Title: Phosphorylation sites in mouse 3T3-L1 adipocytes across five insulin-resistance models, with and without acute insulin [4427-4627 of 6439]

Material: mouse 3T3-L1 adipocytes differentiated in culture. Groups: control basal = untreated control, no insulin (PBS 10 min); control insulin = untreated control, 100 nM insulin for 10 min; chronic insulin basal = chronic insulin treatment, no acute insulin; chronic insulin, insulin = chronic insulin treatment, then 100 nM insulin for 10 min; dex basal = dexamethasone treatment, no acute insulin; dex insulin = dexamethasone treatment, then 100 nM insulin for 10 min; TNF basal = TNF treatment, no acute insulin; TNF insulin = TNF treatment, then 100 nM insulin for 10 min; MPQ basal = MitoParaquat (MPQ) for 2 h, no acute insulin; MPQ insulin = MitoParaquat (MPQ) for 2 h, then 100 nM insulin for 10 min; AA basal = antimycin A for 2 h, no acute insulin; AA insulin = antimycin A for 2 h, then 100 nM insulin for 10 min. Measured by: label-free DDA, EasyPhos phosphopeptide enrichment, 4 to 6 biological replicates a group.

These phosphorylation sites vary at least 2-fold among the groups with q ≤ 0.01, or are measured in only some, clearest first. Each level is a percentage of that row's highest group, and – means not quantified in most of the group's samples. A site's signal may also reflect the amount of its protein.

gene name	site	accession	description	control basal	control insulin	chronic insulin basal	chronic insulin, insulin	dex basal	dex insulin	TNF basal	TNF insulin	MPQ basal	MPQ insulin	AA basal	AA insulin
Matr3	S533	Q8K310	Matrin-3	39	58	58	60	51	70	100	88	34	63	40	50
Nfia	T370	Q02780	Nuclear factor 1 A-type	71	100	74	50	70	81	32	33	62	85	48	59
Rad52	S229	P43352	DNA repair protein RAD52 homolog	42	43	56	65	80	100	37	41	46	54	29	33
Prkab2	T39	Q6PAM0	5'-AMP-activated protein kinase subunit beta-2	76	65	100	100	100	87	49	45	66	56	48	43
R3hdm2	S923	Q80TM6	R3H domain-containing protein 2	66	68	94	76	100	77	54	54	53	22	25	–
Elf4	S187	Q9Z2U4	ETS-related transcription factor Elf-4	54	40	89	100	44	71	98	87	52	39	47	33
Bod1l	S1685	E9Q6J5	Biorientation of chromosomes in cell division protein 1-like 1	74	63	43	44	84	84	100	97	79	80	90	89
Tjp1	S1614	P39447	Tight junction protein 1	39	81	88	100	42	72	67	61	44	83	41	60
Senp7	S50	Q8BUH8	Sentrin-specific protease 7	56	–	37	100	38	–	100	–	70	–	25	–
Raf1	S621	Q99N57	RAF proto-oncogene serine/threonine-protein kinase	100	93	63	54	45	43	44	56	87	72	83	86
Bcor	S423	Q8CGN4	BCL-6 corepressor	81	67	83	78	61	46	100	78	76	66	78	63
Zbtb20	T360	Q8K0L9	Zinc finger and BTB domain-containing protein 20	45	82	18	78	18	71	41	23	52	98	47	100
Foxo4	S230	Q9WVH3	Forkhead box protein O4	40	46	45	49	100	89	39	42	56	62	47	56
Sec16a	S2058	E9QAT4	Protein transport protein Sec16A	81	69	70	73	100	91	46	43	79	72	80	77
Washc2	S1305	Q6PGL7	WASH complex subunit 2	–	32	–	–	–	100	–	18	–	53	–	26
Gys1	S698 and/or S701 and/or S702	Q9Z1E4	Glycogen [starch] synthase, muscle	–	–	54	45	–	–	–	–	100	–	26	–
Zeb2	S1203	Q9R0G7	Zinc finger E-box-binding homeobox 2	67	50	60	78	42	39	100	86	79	79	74	67
Txnl1	S9	Q8CDN6	Thioredoxin-like protein 1	32	36	51	53	100	87	69	57	41	55	62	58
Sec16a	S2053	E9QAT4	Protein transport protein Sec16A	80	69	70	72	100	91	47	43	80	72	80	77
Smad2	T8	Q62432	Mothers against decapentaplegic homolog 2	73	60	48	42	50	36	94	100	62	50	38	31
Irx1	S447	P81068	Iroquois-class homeodomain protein IRX-1	53	54	48	61	–	17	81	100	38	53	42	28
Ogfr	S473	Q99PG2	Opioid growth factor receptor	78	51	–	24	41	36	100	90	45	57	57	56
Mief1	S94	Q8BGV8	Mitochondrial dynamics protein MID51	87	63	56	53	88	100	51	47	79	56	74	61
Scrib	S694	Q80U72	Protein scribble homolog	62	73	100	67	100	91	–	–	48	56	27	–
Clip1	S157	Q922J3	CAP-Gly domain-containing linker protein 1	–	–	–	18	–	100	24	–	–	–	–	51
Camk2d	T287	Q6PHZ2	Calcium/calmodulin-dependent protein kinase type II subunit delta	80	88	100	78	95	83	62	63	72	61	50	53
Sh3rf1	S745	Q69ZI1	E3 ubiquitin-protein ligase SH3RF1	51	98	91	97	26	89	72	88	47	100	54	50
Nfkb1	S940	P25799	Nuclear factor NF-kappa-B p105 subunit	68	61	48	43	46	39	92	100	61	51	38	50
Ntpcr	S176	Q9CQA9	Cancer-related nucleoside-triphosphatase homolog	40	40	48	53	61	53	100	77	47	50	59	39
Pisd	S345	Q8BSF4	Phosphatidylserine decarboxylase proenzyme, mitochondrial	82	80	47	32	50	56	100	96	56	73	56	56
Rgcc	T99	Q9DBX1	Regulator of cell cycle RGCC	43	–	39	–	–	100	26	58	–	–	40	57
Prrc2a	S378	Q7TSC1	Protein PRRC2A	55	46	97	100	66	57	79	71	63	56	62	59
Mtres1	S124	Q9CQF4	Mitochondrial transcription rescue factor 1	50	51	63	68	100	87	42	40	53	50	65	47
Tbc1d10b	S693	Q8BHL3	TBC1 domain family member 10B	49	100	–	8	33	–	27	46	40	–	–	–
Bcr	S356	Q6PAJ1	Breakpoint cluster region protein	70	74	34	53	52	91	73	100	59	76	51	76
Apc	S1042	Q61315	Adenomatous polyposis coli protein	100	56	76	51	87	35	71	26	96	53	99	62
Gab2	S612	Q9Z1S8	GRB2-associated-binding protein 2	58	56	70	100	55	83	57	53	53	63	40	45
Cast	T224	P51125	Calpastatin	–	49	–	–	–	40	73	100	24	88	–	26
Srrm2	S1151	Q8BTI8	Serine/arginine repetitive matrix protein 2	66	54	47	44	100	75	63	46	59	59	63	60
Ahcyl1	S84	Q80SW1	S-adenosylhomocysteine hydrolase-like protein 1	22	–	–	11	100	15	15	–	–	–	–	7
Tnrc6b	S600	Q8BKI2	Trinucleotide repeat-containing gene 6B protein	71	34	100	50	74	48	65	34	87	31	74	24
Fkbp15	T1178	Q6P9Q6	FK506-binding protein 15	82	56	51	23	–	65	100	54	–	49	–	–
Setd6	S22	Q9CWY3	N-lysine methyltransferase SETD6	34	64	–	30	54	100	36	43	42	51	40	50
Nrbf2	S112	Q8VCQ3	Nuclear receptor-binding factor 2	–	96	–	67	–	74	33	64	–	100	–	–
Kmt2d	S2597	Q6PDK2	Histone-lysine N-methyltransferase 2D	45	64	51	52	83	100	58	64	46	69	–	46
Vim	T202	P20152	Vimentin	36	32	30	30	100	92	59	56	25	44	56	27
Thrap3	S695	Q569Z6	Thyroid hormone receptor-associated protein 3	40	76	40	50	73	100	38	59	44	66	56	69
Tom1l2	S394	Q5SRX1	TOM1-like protein 2	26	83	32	44	39	94	46	90	34	100	34	79
Zeb1	S998	Q64318	Zinc finger E-box-binding homeobox 1	30	33	–	–	100	78	93	59	41	51	71	46
Septin7	S333	O55131	Septin-7	56	87	–	80	21	–	85	100	61	86	87	92
Samd4a	S168	Q8CBY1	Protein Smaug homolog 1	50	100	82	76	32	–	46	75	47	96	40	94
Zfhx4	S2806	Q9JJN2	Zinc finger homeobox protein 4	22	52	–	–	40	100	–	–	–	39	–	–
Luzp1	S660	Q8R4U7	Leucine zipper protein 1	52	51	89	100	52	43	68	58	62	57	57	50
Mcoln1	S547	Q99J21	Mucolipin-1	94	88	83	57	44	36	59	67	86	68	100	79
Ptcd3	S680	Q14C51	Small ribosomal subunit protein mS39	89	71	28	27	100	86	43	46	56	69	78	71
Irs2	S1151	P81122	Insulin receptor substrate 2	43	74	31	32	45	100	23	37	40	73	50	41
Zfp91	S86	Q62511	E3 ubiquitin-protein ligase ZFP91	61	39	100	84	83	56	57	42	63	46	69	51
Fnbp1l	S300	Q8K012	Formin-binding protein 1-like	–	28	49	37	–	32	100	61	–	28	48	32
Rtn4	S13	Q99P72	Reticulon-4	82	54	93	100	–	37	79	68	66	67	57	55
Use1	S167	Q9CQ56	Vesicle transport protein USE1	66	73	–	–	–	53	–	93	28	100	–	–
Ttc28	T2265	Q80XJ3	Tetratricopeptide repeat protein 28	35	100	–	46	–	30	34	–	–	81	32	67
Dennd1b	S517	Q3U1T9	DENN domain-containing protein 1B	93	95	87	77	60	52	52	37	84	83	100	88
Mark2	S616	Q05512	Serine/threonine-protein kinase MARK2	63	100	–	60	–	98	64	75	41	77	38	47
Srrm2	S1278	Q8BTI8	Serine/arginine repetitive matrix protein 2	71	54	53	46	100	74	66	48	62	60	64	59
Dbt	T162	P53395	Lipoamide acyltransferase component of branched-chain alpha-keto acid dehydrogenase complex, mitochondrial	50	43	53	65	85	100	30	37	46	51	42	47
Srrm1	S832	Q52KI8	Serine/arginine repetitive matrix protein 1	70	60	55	37	100	76	41	30	79	64	80	90
Fus	T290	P56959	RNA-binding protein FUS	85	79	93	18	100	83	61	34	43	–	73	100
Kiaa0232	S155	Q80U59	Uncharacterized protein KIAA0232	69	45	69	62	61	40	28	38	83	66	100	75
Pvr	T407	Q8K094	Poliovirus receptor	61	51	96	100	57	45	79	69	77	69	74	57
Pym1	S125	Q8CHP5	Partner of Y14 and mago	–	–	23	100	16	–	–	29	29	–	–	–
Tex2	S169	Q6ZPJ0	Testis-expressed protein 2	93	100	98	95	48	68	87	95	73	91	70	72
Ahnak	S5350	E9Q616	AHNAK nucleoprotein	44	32	49	24	93	61	71	55	56	51	100	70
Junb	S23	P09450	Transcription factor JunB	42	49	37	32	37	39	100	76	–	25	–	24
Mark2	S568	Q05512	Serine/threonine-protein kinase MARK2	95	67	62	41	100	75	63	57	77	58	72	62
Scarf2	S638	P59222	Scavenger receptor class F member 2	73	67	63	54	56	40	100	87	75	60	59	74
Wiz	S1347	O88286	Protein Wiz	–	57	–	–	–	100	–	28	–	41	–	23
Rbm3	S133	O89086	RNA-binding protein 3	46	63	69	83	71	90	89	100	47	74	47	56
Map4	S345	P27546	Microtubule-associated protein 4	50	47	83	83	32	33	100	88	50	54	57	55
Cgnl1	S199	Q6AW69	Cingulin-like protein 1	24	18	100	74	–	–	–	–	–	–	–	–
Tmf1	S329	B9EKI3	TATA element modulatory factor	48	17	88	61	81	58	94	69	100	42	73	71
Fam117b	T391	Q3U3E2	Protein FAM117B	27	–	71	100	83	76	53	48	28	–	28	24
Runx1t1	T565	Q61909	Protein CBFA2T1	32	–	–	32	–	–	100	89	41	39	38	32
Zfp358	S556	E9Q8M1	Zinc finger protein 358	45	100	19	27	52	80	71	49	55	74	68	37
Washc2	S867	Q6PGL7	WASH complex subunit 2	–	88	–	–	–	100	36	88	–	96	–	77
Gprin3	S577	Q8BWS5	G protein-regulated inducer of neurite outgrowth 3	52	40	66	62	100	63	56	41	54	52	55	48
Snx33	S169	Q4VAA7	Sorting nexin-33	65	62	47	36	100	81	64	70	64	51	53	47
Lrig1	S1067	P70193	Leucine-rich repeats and immunoglobulin-like domains protein 1	55	61	100	81	22	28	28	21	77	63	60	32
Apbb2	S322	Q9DBR4	Amyloid beta precursor protein binding family B member 2	85	67	77	32	–	98	100	–	85	–	65	–
Srpk2	T332	O54781	SRSF protein kinase 2	86	83	86	88	37	40	63	64	93	90	98	100
Pom121	S600	Q8K3Z9	Nuclear envelope pore membrane protein POM 121	64	30	100	90	70	47	81	38	81	31	58	24
Xpo4	S521	Q9ESJ0	Exportin-4	71	100	66	58	51	73	56	67	56	75	43	60
Crtc3	S396	Q91X84	CREB-regulated transcription coactivator 3	–	100	–	24	–	79	21	75	27	97	–	69
Luzp1	S395	Q8R4U7	Leucine zipper protein 1	63	50	84	100	56	44	80	66	65	65	68	65
Nucb1	S368	Q02819	Nucleobindin-1	64	60	65	64	49	37	100	81	76	66	85	77
Smpd2	S404	O70572	Sphingomyelin phosphodiesterase 2	–	–	18	–	–	–	24	–	–	–	83	100
Trip10	S343	Q8CJ53	Cdc42-interacting protein 4	23	51	–	39	18	100	–	–	42	–	–	44
Vps13b	S998 and/or S1001	Q80TY5	Intermembrane lipid transfer protein VPS13B	87	87	64	37	87	89	59	70	91	75	100	92
Pja1	S175	O55176	E3 ubiquitin-protein ligase Praja-1	61	55	57	68	44	33	100	83	75	71	65	60
Epb41l2	S86	O70318	Band 4.1-like protein 2	100	98	70	66	51	49	61	67	79	58	46	47
Pdzd2	S1061	E9Q1M1	PDZ domain-containing protein 2	92	83	47	60	98	99	100	97	89	85	82	88
Ubac1	S98	Q8VDI7	Ubiquitin-associated domain-containing protein 1	72	66	77	83	100	91	58	47	87	80	85	76
Lmo7	S203	E9PYF4	LIM domain only 7	34	–	–	–	–	100	31	–	33	23	–	25
Micall2	S657	Q3TN34	MICAL-like protein 2	72	57	87	100	42	40	87	80	62	62	78	68
Arhgap31	T666	A6X8Z5	Rho GTPase-activating protein 31	–	–	–	37	–	–	100	96	–	–	–	–
Ubxn1	S187	Q922Y1	UBX domain-containing protein 1	–	88	27	16	24	58	–	36	–	100	–	65
Miga2	S116	Q8BK03	Mitoguardin 2	36	–	–	–	61	69	–	–	26	–	82	100
Trak1	S452	Q6PD31	Trafficking kinesin-binding protein 1	38	44	91	100	–	23	20	35	47	29	58	50
Larp6	S447 and/or S451	Q8BN59	La-related protein 6	83	78	94	72	46	45	100	82	82	79	93	83
Srrm1	S220	Q52KI8	Serine/arginine repetitive matrix protein 1	77	57	56	41	100	80	51	35	79	64	75	87
Sik2	S576	Q8CFH6	Serine/threonine-protein kinase SIK2	96	50	56	38	85	54	74	48	100	61	64	51
Micall2	S655	Q3TN34	MICAL-like protein 2	74	59	88	100	43	41	92	84	64	63	78	69
Strn	S376	O55106	Striatin	38	96	46	–	14	52	28	60	–	100	28	61
Sptbn1	S1237	Q62261	Spectrin beta chain, non-erythrocytic 1	70	63	100	92	–	20	46	34	68	73	63	73
Map3k4	S1126	O08648	Mitogen-activated protein kinase kinase kinase 4	100	70	42	42	32	33	54	61	78	62	71	79
Clasp1	S792	Q80TV8	CLIP-associating protein 1	91	50	73	63	58	51	66	50	100	41	60	33
Ark2n	S69	Q8BH50	Protein ARK2N	45	70	20	30	75	83	39	49	35	100	40	61
Qki	S69	Q9QYS9	KH domain-containing RNA-binding protein QKI	89	74	51	51	54	46	51	48	100	92	93	87
Bag3	T132	Q9JLV1	BAG family molecular chaperone regulator 3	58	–	100	53	–	–	65	–	60	–	40	–
Map1a	S499	Q9QYR6	Microtubule-associated protein 1A	34	–	35	–	19	18	–	–	29	100	40	73
Mlxipl	S23	Q99MZ3	Carbohydrate-responsive element-binding protein	18	32	–	–	100	92	26	33	29	23	27	32
Uvrag	S497	Q8K245	UV radiation resistance-associated protein	78	100	43	62	36	58	44	79	63	81	40	58
Srrm2	T1880	Q8BTI8	Serine/arginine repetitive matrix protein 2	75	54	61	40	100	68	52	37	63	54	68	70
Znf622	S368	Q91VY9	Cytoplasmic 60S subunit biogenesis factor ZNF622	75	71	–	81	35	–	91	100	71	61	68	72
Sptbn1	S2137	Q62261	Spectrin beta chain, non-erythrocytic 1	75	88	89	78	42	38	94	100	73	72	87	78
Pcdh1	S927	Q8CFX3	Protocadherin 1	42	58	68	100	22	51	62	62	49	90	37	58
Tsc22d4	T183	Q9EQN3	TSC22 domain family protein 4	74	50	94	100	49	47	93	73	92	64	47	27
Helz	S1668	Q6DFV5	Probable helicase with zinc finger domain	–	97	–	–	–	100	–	50	–	96	–	42
Srrm1	S838	Q52KI8	Serine/arginine repetitive matrix protein 1	74	62	56	38	100	77	44	32	80	65	85	90
Cds2	S20	Q99L43	Phosphatidate cytidylyltransferase 2	69	56	40	34	25	25	38	68	64	50	70	100
S100a13	S32	P97352	Protein S100-A13	63	50	59	56	100	85	55	47	86	82	66	60
Cactin	S142	Q9CS00	Splicing factor Cactin	25	70	25	31	34	100	32	53	34	98	41	70
P33monox	T179	Q9DBN4	Putative monooxygenase p33MONOX	65	58	57	64	61	42	54	45	73	73	100	79
Smarca2	S166	Q6DIC0	SWI/SNF-related matrix-associated actin-dependent regulator of chromatin subfamily A member 2	100	74	37	38	71	59	49	46	72	63	74	73
Phka1	S982	P18826	Phosphorylase b kinase regulatory subunit alpha, skeletal muscle isoform	100	70	80	54	28	20	52	51	93	66	67	68
Birc6	S4872	O88738	Dual E2 ubiquitin-conjugating enzyme/E3 ubiquitin-protein ligase BIRC6	–	22	–	–	–	27	–	–	–	–	74	100
Srpk2	T331	O54781	SRSF protein kinase 2	86	83	86	88	37	40	63	64	93	90	98	100
Tjp2	S378	Q9Z0U1	Tight junction protein 2	70	69	94	100	52	45	91	77	76	61	68	61
Tbcb	S110	Q9D1E6	Tubulin-folding cofactor B	61	72	100	89	49	47	80	78	59	61	61	60
Exoc2	S432	Q9D4H1	Exocyst complex component 2	64	96	45	40	57	63	37	60	52	67	71	100
Micall1	S647	Q8BGT6	MICAL-like protein 1	87	64	82	100	95	85	94	70	78	63	66	46
Srrm2	S433	Q8BTI8	Serine/arginine repetitive matrix protein 2	66	59	55	29	100	89	27	22	58	58	68	68
Dgcr8	S92	Q9EQM6	Microprocessor complex subunit DGCR8	28	29	33	100	31	35	30	29	28	57	21	21
Nipbl	S872	Q6KCD5	Nipped-B-like protein	100	100	33	37	94	99	53	55	70	85	58	72
Dop1a	T1243	Q8BL99	Protein DOP1A	46	56	18	28	100	69	43	47	37	49	97	37
Srrm1	S207 and/or S209 and/or S211	Q52KI8	Serine/arginine repetitive matrix protein 1	69	62	55	43	100	80	44	33	85	69	81	92
Rreb1	S970	Q3UH06	Ras-responsive element-binding protein 1	67	87	50	56	74	100	58	48	64	86	56	59
Nfia	S281	Q02780	Nuclear factor 1 A-type	96	100	87	45	87	62	50	38	67	86	39	81
Sun2	S83	Q8BJS4	SUN domain-containing protein 2	68	67	50	72	40	100	73	58	65	80	32	45
Nav3	T1250	Q80TN7	Neuron navigator 3	85	–	94	–	21	–	100	62	–	39	69	41
Dmtn	S333	Q9WV69	Dematin	76	55	52	42	85	74	53	42	82	75	100	69
Arhgef12	S1185	Q8R4H2	Rho guanine nucleotide exchange factor 12	58	100	38	37	–	87	54	92	–	97	–	75
Mia3	S1765	Q8BI84	Transport and Golgi organization protein 1 homolog	–	64	100	85	–	70	–	66	–	86	–	68
Septin7	T425	O55131	Septin-7	68	40	45	26	58	36	70	49	94	63	100	66
Fbxo30	S383	Q8BJL1	F-box only protein 30	–	100	–	37	–	69	–	64	–	70	–	36
Pde7a	S58	P70453	High affinity 3',5'-cyclic-AMP phosphodiesterase 7A	100	74	36	36	92	85	85	77	86	67	78	73
Ncor1	S1550	Q60974	Nuclear receptor corepressor 1	57	39	57	44	100	86	63	39	71	61	56	41
Irx3	S368	P81067	Iroquois-class homeodomain protein IRX-3	48	53	84	100	37	33	60	38	41	49	50	43
Uaca	S280	Q8CGB3	Uveal autoantigen with coiled-coil domains and ankyrin repeats	67	72	90	88	100	75	52	49	69	60	45	52
Fam117a	S213	Q7TNF9	Protein FAM117A	79	72	64	78	80	71	51	47	93	95	100	82
Macf1	S7244	Q9QXZ0	Microtubule-actin cross-linking factor 1, isoforms 1/2/3/4	29	27	18	–	49	49	35	40	100	35	60	48
Arhgap17	S162	Q3UIA2	Rho GTPase-activating protein 17	–	–	–	–	38	–	–	–	–	–	100	87
Ptpn14	S762	Q62130	Tyrosine-protein phosphatase non-receptor type 14	100	68	49	32	–	35	42	45	73	53	73	66
Mtmr2	S58	Q9Z2D1	Phosphatidylinositol-3,5-bisphosphate 3-phosphatase MTMR2	100	83	61	62	41	49	44	47	85	84	69	67
Hsf1	S303 and/or S307	P38532	Heat shock factor protein 1	59	72	48	40	100	100	93	92	56	51	59	65
Rfc1	S363	P35601	Replication factor C subunit 1	99	98	77	79	47	59	100	93	84	82	82	84
Bet1	S48	O35623	BET1 homolog	28	48	49	38	100	–	49	20	–	47	30	30
Chd1	S1678	P40201	Chromodomain-helicase-DNA-binding protein 1	61	78	49	43	91	100	56	69	54	61	44	58
Trip10	S298	Q8CJ53	Cdc42-interacting protein 4	42	22	31	36	100	100	53	34	32	31	47	33
Sptbn1	S2318	Q62261	Spectrin beta chain, non-erythrocytic 1	75	57	61	55	55	22	73	44	100	55	86	78
Plekhm1	S283	Q7TSI1	Pleckstrin homology domain-containing family M member 1	–	100	–	–	–	–	–	52	–	67	–	26
Irf2bpl	S636	Q8K3X4	Probable E3 ubiquitin-protein ligase IRF2BPL	24	50	53	49	90	100	67	76	31	40	35	37
Dock4	T1911	P59764	Dedicator of cytokinesis protein 4	87	74	71	65	60	46	100	86	77	68	73	66
Tnks1bp1	S1645	P58871	182 kDa tankyrase-1-binding protein	–	67	45	76	–	28	93	100	–	66	–	63
Epb41l1	S541	Q9Z2H5	Band 4.1-like protein 1	60	100	33	35	31	87	34	71	41	89	27	78
Zc3h4	S159	Q6ZPZ3	Zinc finger CCCH domain-containing protein 4	59	47	77	65	100	77	46	37	66	61	76	72
Wtip	S29	Q7TQJ8	Wilms tumor protein 1-interacting protein	71	67	80	81	36	35	100	97	71	65	70	66
Urgcp	S829	Q5NCI0	Up-regulator of cell proliferation	55	100	–	31	–	88	20	42	74	94	57	67
Crtc2	S622	Q3U182	CREB-regulated transcription coactivator 2	27	–	39	–	28	–	–	–	27	100	24	44
Maged2	T87	Q9ER67	Melanoma-associated antigen D1	51	35	40	55	–	18	100	75	–	63	19	10
Tjp2	S380	Q9Z0U1	Tight junction protein 2	70	69	94	100	52	45	91	77	76	61	68	61
Usp32	S1363	F8VPZ3	Ubiquitin carboxyl-terminal hydrolase 32	22	–	20	100	13	48	9	–	20	–	22	36
Micall1	S651	Q8BGT6	MICAL-like protein 1	85	65	80	100	93	87	94	67	77	66	67	47
Itpkb	S200	B2RXC2	Kinase	83	75	91	99	48	53	100	79	82	86	76	67
Tbc1d22a	S166	Q8R5A6	TBC1 domain family member 22A	–	–	31	–	75	–	–	–	–	–	93	100
Lpin3	S218	Q99PI4	Phosphatidate phosphatase LPIN3	55	54	76	73	100	94	73	75	46	44	43	44
Tbc1d10a	S407	P58802	TBC1 domain family member 10A	59	60	60	63	46	56	96	100	56	50	48	53
Plcg1	S1227	Q62077	1-phosphatidylinositol 4,5-bisphosphate phosphodiesterase gamma-1	25	–	–	–	21	100	–	59	34	–	45	–
Gtpbp1	S25	O08582	GTP-binding protein 1	100	89	39	27	56	70	46	61	65	70	64	70
Akap11	S244	E9Q774		100	61	76	95	54	45	–	55	90	72	76	58
Sos1	S1078 and/or S1082	Q62245	Son of sevenless homolog 1	100	68	69	76	48	42	77	71	67	56	59	52
Inpp5f	T916	Q8CDA1	Phosphatidylinositide phosphatase SAC2	62	70	–	10	–	100	33	–	47	–	–	36
Tmem209	S133	Q8BRG8	Transmembrane protein 209	26	100	–	7	–	55	11	31	21	–	–	43
Map3k1	S142	P53349	Mitogen-activated protein kinase kinase kinase 1	100	78	85	80	45	46	79	77	94	71	80	76
Cep170	S460	Q6A065	Centrosomal protein of 170 kDa	–	–	–	100	–	–	–	–	–	–	18	–
Znf655	S80	Q9CZP3	Zinc finger protein 655	59	100	66	94	100	–	28	–	–	70	–	63
Lmo7	T1448	E9PYF4	LIM domain only 7	–	23	–	–	–	100	–	19	–	–	–	25
Snap23	S112	O09044	Synaptosomal-associated protein 23	33	36	85	100	29	44	65	70	26	44	46	39
Dhx34	S749 and/or S750	Q9DBV3	Probable ATP-dependent RNA helicase DHX34	100	89	56	44	44	45	49	70	87	68	86	90
Mex3d	S495	Q3UE17	RNA-binding protein MEX3D	51	66	69	84	44	51	91	100	47	61	57	64
Prkaa1	T488	Q5EG47	5'-AMP-activated protein kinase catalytic subunit alpha-1	90	70	81	80	44	19	31	48	100	74	83	85
Atrx	S801	Q61687	Transcriptional regulator ATRX	58	48	36	35	100	74	97	66	60	50	46	57